# Striatum and cerebellum proteomes of R6/2 and wild-type mice given neuron- or astrocyte-targeted mutant HTT zinc finger repressors (rows 1–203 of 1017)

R6/2 mice carry exon 1 of human HTT with a greatly expanded CAG repeat and develop a rapid Huntington's disease-like phenotype. Zinc finger protein transcriptional repressors that selectively lower mutant HTT were expressed in either neurons or astrocytes. R6/2 mice and non-carrier littermates received the same constructs. Striatum, the region most affected in Huntington's disease, and cerebellum were then sampled.

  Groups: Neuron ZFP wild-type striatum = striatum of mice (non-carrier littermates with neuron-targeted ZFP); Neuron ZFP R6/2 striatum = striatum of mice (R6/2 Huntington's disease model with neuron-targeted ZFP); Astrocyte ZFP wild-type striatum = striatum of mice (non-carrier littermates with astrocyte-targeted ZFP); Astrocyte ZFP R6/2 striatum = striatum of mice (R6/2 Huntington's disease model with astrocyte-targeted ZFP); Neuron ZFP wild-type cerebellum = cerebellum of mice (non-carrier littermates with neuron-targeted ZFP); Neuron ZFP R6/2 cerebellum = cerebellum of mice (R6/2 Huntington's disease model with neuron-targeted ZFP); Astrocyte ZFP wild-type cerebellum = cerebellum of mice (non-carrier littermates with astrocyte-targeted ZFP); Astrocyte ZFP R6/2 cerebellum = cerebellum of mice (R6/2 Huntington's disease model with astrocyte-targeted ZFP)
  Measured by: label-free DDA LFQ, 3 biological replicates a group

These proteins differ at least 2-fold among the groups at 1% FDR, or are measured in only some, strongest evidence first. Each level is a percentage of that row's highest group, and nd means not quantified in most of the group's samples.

Gene	Neuron ZFP wild-type striatum	Neuron ZFP R6/2 striatum	Astrocyte ZFP wild-type striatum	Astrocyte ZFP R6/2 striatum	Neuron ZFP wild-type cerebellum	Neuron ZFP R6/2 cerebellum	Astrocyte ZFP wild-type cerebellum	Astrocyte ZFP R6/2 cerebellum
Itpr1	4	2	6	<1	86	100	55	28
Pvalb	4	3	2	nd	82	46	100	25
Macroh2a2	5	7	4	8	44	100	20	75
Ppp1r1b	55	25	100	12	3	4	3	<1
Syngap1	43	64	100	53	3	<1	2	3
Calb2	2	<1	3	2	78	79	100	72
Camkv	28	64	100	26	<1	nd	nd	nd
Rps8	6	16	11	14	63	100	32	83
H2bu2/H2bc26	9	nd	3	4	75	83	32	100
Macroh2a1	7	10	6	11	37	100	24	69
Baiap2	89	68	100	56	7	6	10	3
H4c1	5	18	10	9	75	75	26	100
Top1	2	3	1	2	46	32	24	100
Rpl3	6	13	12	11	68	100	32	100
Mbp	67	54	100	93	10	70	17	9
Ssb	6	16	12	13	57	59	32	100
Prkar2b	66	100	97	85	4	3	7	7
Phf24	49	100	100	68	5	2	7	10
Ncan	100	54	89	48	15	3	22	6
Basp1	18	89	100	62	2	14	8	24
Pde1b	54	35	100	29	2	nd	2	3
Rps18	4	14	11	12	67	100	31	72
Rpl22	2	11	8	3	52	100	19	76
Actn1	77	57	100	35	11	9	14	9
Plcb1	80	72	100	49	7	5	15	10
Ank1	4	4	nd	nd	84	58	100	34
Vim	20	17	10	16	79	61	100	91
Syt2	nd	3	2	nd	85	100	59	74
Erc2	26	89	100	17	5	nd	4	2
Rpl7	11	17	16	19	72	100	42	92
Rpl19	9	19	14	16	59	100	43	80
Pygm	nd	4	6	4	85	64	100	80
Sptb	10	11	9	3	100	69	60	50
Septin9	80	100	79	98	nd	nd	3	nd
Dlgap3	68	56	100	33	11	nd	4	3
Rpl18	10	17	10	15	64	90	30	100
Rpl6	13	17	16	16	70	92	41	100
H1-5	nd	11	nd	6	29	100	8	46
H1-4	10	22	12	13	38	100	11	53
Gpm6b	24	60	100	51	18	23	11	22
Rpl4	13	22	17	19	72	86	46	100
Gda	41	39	100	42	nd	nd	2	nd
Rpl5	12	18	14	14	56	89	31	100
Camk2a	58	85	100	52	17	10	15	10
Crym	98	48	100	42	3	nd	7	nd
Calb1	11	14	14	9	100	49	88	39
H2az2/H2az1	8	17	5	24	63	46	30	100
Rpl27	12	36	26	24	81	100	51	98
Rpl15	6	17	16	25	58	92	33	100
Plppr4	66	100	78	98	5	nd	nd	5
C2cd2l	69	61	100	37	4	nd	6	12
Rpl27a	12	20	21	18	88	100	47	90
Tppp	100	50	96	57	12	16	20	10
Atp5f1e	9	21	36	23	100	76	37	85
Rpl23a	10	44	22	25	73	95	43	100
Rpl10/Rpl10l	11	18	14	14	71	100	38	92
Wasf1	80	100	81	54	11	nd	12	7
Mink1	80	57	100	52	4	9	16	7
Rps26	nd	7	nd	nd	64	100	15	99
Hbb-b1	20	22	23	24	74	83	88	100
Hpcal1	nd	nd	8	nd	100	50	79	31
Slc4a4	18	21	23	13	77	100	58	93
Rps15	8	49	25	29	86	91	62	100
Dmtn	100	51	83	43	6	17	11	nd
Gng7	31	64	100	47	nd	12	6	15
Prpf8	nd	4	nd	nd	60	58	35	100
Pcp4	100	50	99	19	39	12	47	9
Rps13	15	26	16	24	70	100	49	96
Git1	91	78	100	56	30	6	46	16
Zc2hc1a	88	92	100	86	9	19	11	9
Rps4x	16	32	24	26	69	92	54	100
Cpne6	78	88	71	100	10	nd	24	nd
H3c1/H3-3a/H3-5/…	11	45	25	23	70	58	46	100
H1-3	13	24	16	27	27	100	11	72
Pfas	nd	29	8	24	66	88	96	100
Nefh	43	19	38	22	72	74	100	71
Rps7	11	24	14	17	75	100	39	85
Rpl35	nd	31	nd	15	86	100	54	86
Aldoc	34	19	33	21	100	57	87	56
Rpl32	nd	11	11	11	62	100	29	68
Rps16	24	24	15	23	65	100	30	78
Homer1	41	34	100	29	20	10	14	5
H2ac25	19	25	13	29	71	52	53	100
Gfap	32	16	22	25	61	25	100	37
Dbn1	73	72	100	75	23	17	25	27
Atp2b1	64	68	100	48	27	37	19	29
Tuba4a	100	57	71	54	31	18	43	15
Pzp	21	9	7	15	28	44	100	37
Abhd16a	22	14	8	31	100	58	54	42
Dlg4	87	76	100	53	30	26	32	16
Ly6h	61	100	91	89	nd	20	12	nd
Hsph1	100	64	90	71	28	15	39	27
Fscn1	65	57	100	55	21	18	24	20
Shank3	39	22	100	12	nd	nd	nd	nd
Rpl28	15	21	16	17	76	77	44	100
Ank3	100	94	72	75	40	19	45	26
Arhgef2	82	71	100	30	7	nd	16	11
Rpl7a	24	32	27	31	67	100	38	90
Shank1	24	20	17	9	64	20	100	11
Lmnb2	12	10	14	35	58	100	54	89
Snca	100	61	84	46	22	24	19	28
Hist2h2aa1	31	29	5	29	100	14	66	87
Rpl21	23	34	28	24	65	100	49	80
Hnrnph1	20	35	32	30	80	88	57	100
Snrnp70	12	38	42	25	96	33	96	100
Me2	27	22	100	5	18	nd	19	12
Ccdc177	29	100	83	51	6	5	9	13
Prkcb	43	25	100	29	26	19	18	22
Srcin1	100	75	84	67	24	28	36	15
Rps23	nd	11	13	14	65	100	33	80
Rpl39	19	26	21	22	77	100	51	78
H2bc7/Hist1h2bp	27	27	22	39	34	100	34	50
Sod2	17	63	56	49	83	85	65	100
Add2	100	84	100	88	32	19	35	40
Gap43	35	76	76	100	14	44	16	41
Dbi	42	24	29	22	59	63	100	46
Map2	100	86	99	91	27	37	39	39
Rpl30	nd	13	15	nd	51	94	14	100
Cdc5l	nd	20	6	14	64	96	49	100
Rps24	nd	16	4	9	64	100	32	76
Camk4	36	38	60	13	100	59	90	22
Rps6	21	38	33	29	84	100	52	89
Cd200	57	100	61	87	14	26	18	27
Crip2	100	48	93	44	nd	21	12	18
Pclo	91	54	100	66	46	65	58	19
Gnal	38	34	100	42	18	19	14	48
Mtatp8	100	88	58	83	31	27	28	22
Cst3	100	15	71	50	12	nd	23	17
Cbr3	100	27	60	9	14	nd	nd	nd
Rpl13a	23	28	17	28	63	100	39	80
Rpl26	22	39	28	28	54	100	35	82
Rab2a	16	63	43	65	83	100	54	76
Gpd1	22	18	27	10	100	94	90	92
Rps3	19	31	30	29	56	100	48	82
Atp1b2	28	23	24	29	82	100	59	81
Arhgef33	nd	nd	nd	nd	100	38	86	6
Aspa	54	nd	55	nd	43	22	100	12
Mtpn	100	35	57	27	23	17	28	14
Aldh1l1	32	30	31	23	100	78	95	82
Cacna2d2	14	13	15	nd	85	40	100	25
Sfxn5	23	40	41	48	100	83	72	95
Rpl13	25	46	30	35	57	83	59	100
Strn	100	87	89	47	12	nd	32	nd
Acot11	36	19	12	nd	100	47	65	51
Calr	16	38	56	14	100	79	65	88
Fkbp4	31	31	29	21	100	51	96	48
Mobp	80	53	100	73	16	16	36	nd
Znf22	nd	nd	nd	nd	56	100	12	84
H1-0	11	13	10	11	53	100	22	59
Atl1	43	100	67	68	34	nd	13	18
Rpl8	26	34	32	39	67	100	33	100
Rpl18a	44	23	17	25	57	94	39	100
Rpl38	nd	26	19	25	100	79	52	85
Mthfd1l	15	27	29	5	100	5	27	6
Ensa	63	54	100	60	20	32	16	18
Tmpo	23	23	31	15	62	100	60	72
Luc7l2	nd	19	18	11	83	40	54	100
Plp1	23	46	100	45	40	24	33	38
Slc8a2	39	44	100	21	28	11	22	19
Anxa6	39	35	62	16	100	76	93	70
Nptn	62	68	100	54	37	46	27	36
Rpl34	15	28	22	20	59	100	34	76
Acsbg1	22	18	19	13	92	88	63	100
Apoa1	10	13	9	nd	81	63	100	79
Nefm	56	29	65	28	71	66	100	66
Atp5pf	71	29	40	19	100	50	64	89
Ddx39b	27	45	12	47	91	98	89	100
Gstm1	25	28	32	30	100	65	64	65
Ppp3ca	67	63	100	51	32	34	27	32
Mecp2	20	56	35	54	42	56	28	100
G6pdx	27	10	33	16	100	58	92	68
Rpl37a	nd	nd	nd	nd	41	100	13	51
Rps9	8	10	7	7	47	100	23	55
Rida	36	19	29	31	100	75	76	83
Serpinb1a	32	nd	29	nd	46	nd	100	8
Hpca	38	46	100	31	34	26	41	21
Rpl17	34	35	32	29	64	89	48	100
Hdgf	23	15	21	29	85	91	75	100
Actn2	44	35	100	16	nd	nd	nd	nd
Lmnb1	28	23	18	26	87	100	71	85
Nos1	nd	nd	nd	nd	100	18	69	9
Rpl36a	nd	38	19	41	82	100	44	85
Rps17	16	39	16	25	46	100	35	90
Slc1a3	7	17	26	24	81	100	44	82
Znf512	nd	nd	nd	nd	41	42	22	100
Hnrnpul2	19	35	22	20	87	80	59	100
Aldh1a1	70	55	80	25	87	46	100	60
Rtn3	73	100	99	92	40	31	38	35
Bsn	79	57	100	59	39	41	36	27
Cadm2	100	88	99	78	34	34	27	28
Grm1	nd	nd	nd	nd	80	100	55	13
Gpm6a	23	80	60	94	30	100	32	75
Ncam1	31	72	68	77	70	100	56	86
Grid2	nd	nd	nd	nd	100	68	66	19
Rps3a	35	50	37	41	79	100	58	96
Napg	100	58	56	55	30	37	44	29
Atp1a2	51	38	45	43	100	81	92	86
Tceal5	24	28	54	75	33	100	24	66
Thy1	84	100	98	86	39	37	29	31
Rab3c	30	83	100	49	53	61	24	36
Vat1l	50	26	49	39	66	100	63	82
Nefl	52	34	62	33	65	48	100	57
Pygb	32	45	48	60	100	88	92	91

Striatal markers such as DARPP-32 (Ppp1r1b), Pde1b and Camkv peak in striatum, while parvalbumin, calretinin, Itpr1, Kcnc3 and synaptotagmin-2 peak in cerebellum. Within striatum, Ppp1r1b is lower in R6/2 mice than in wild-type littermates under both the neuron- and astrocyte-targeted repressor, in line with the known loss of this striatal neuron marker in Huntington's disease models. Myelin basic protein varies widely between groups of the same region, so part of the variation may reflect how much white matter each dissection included.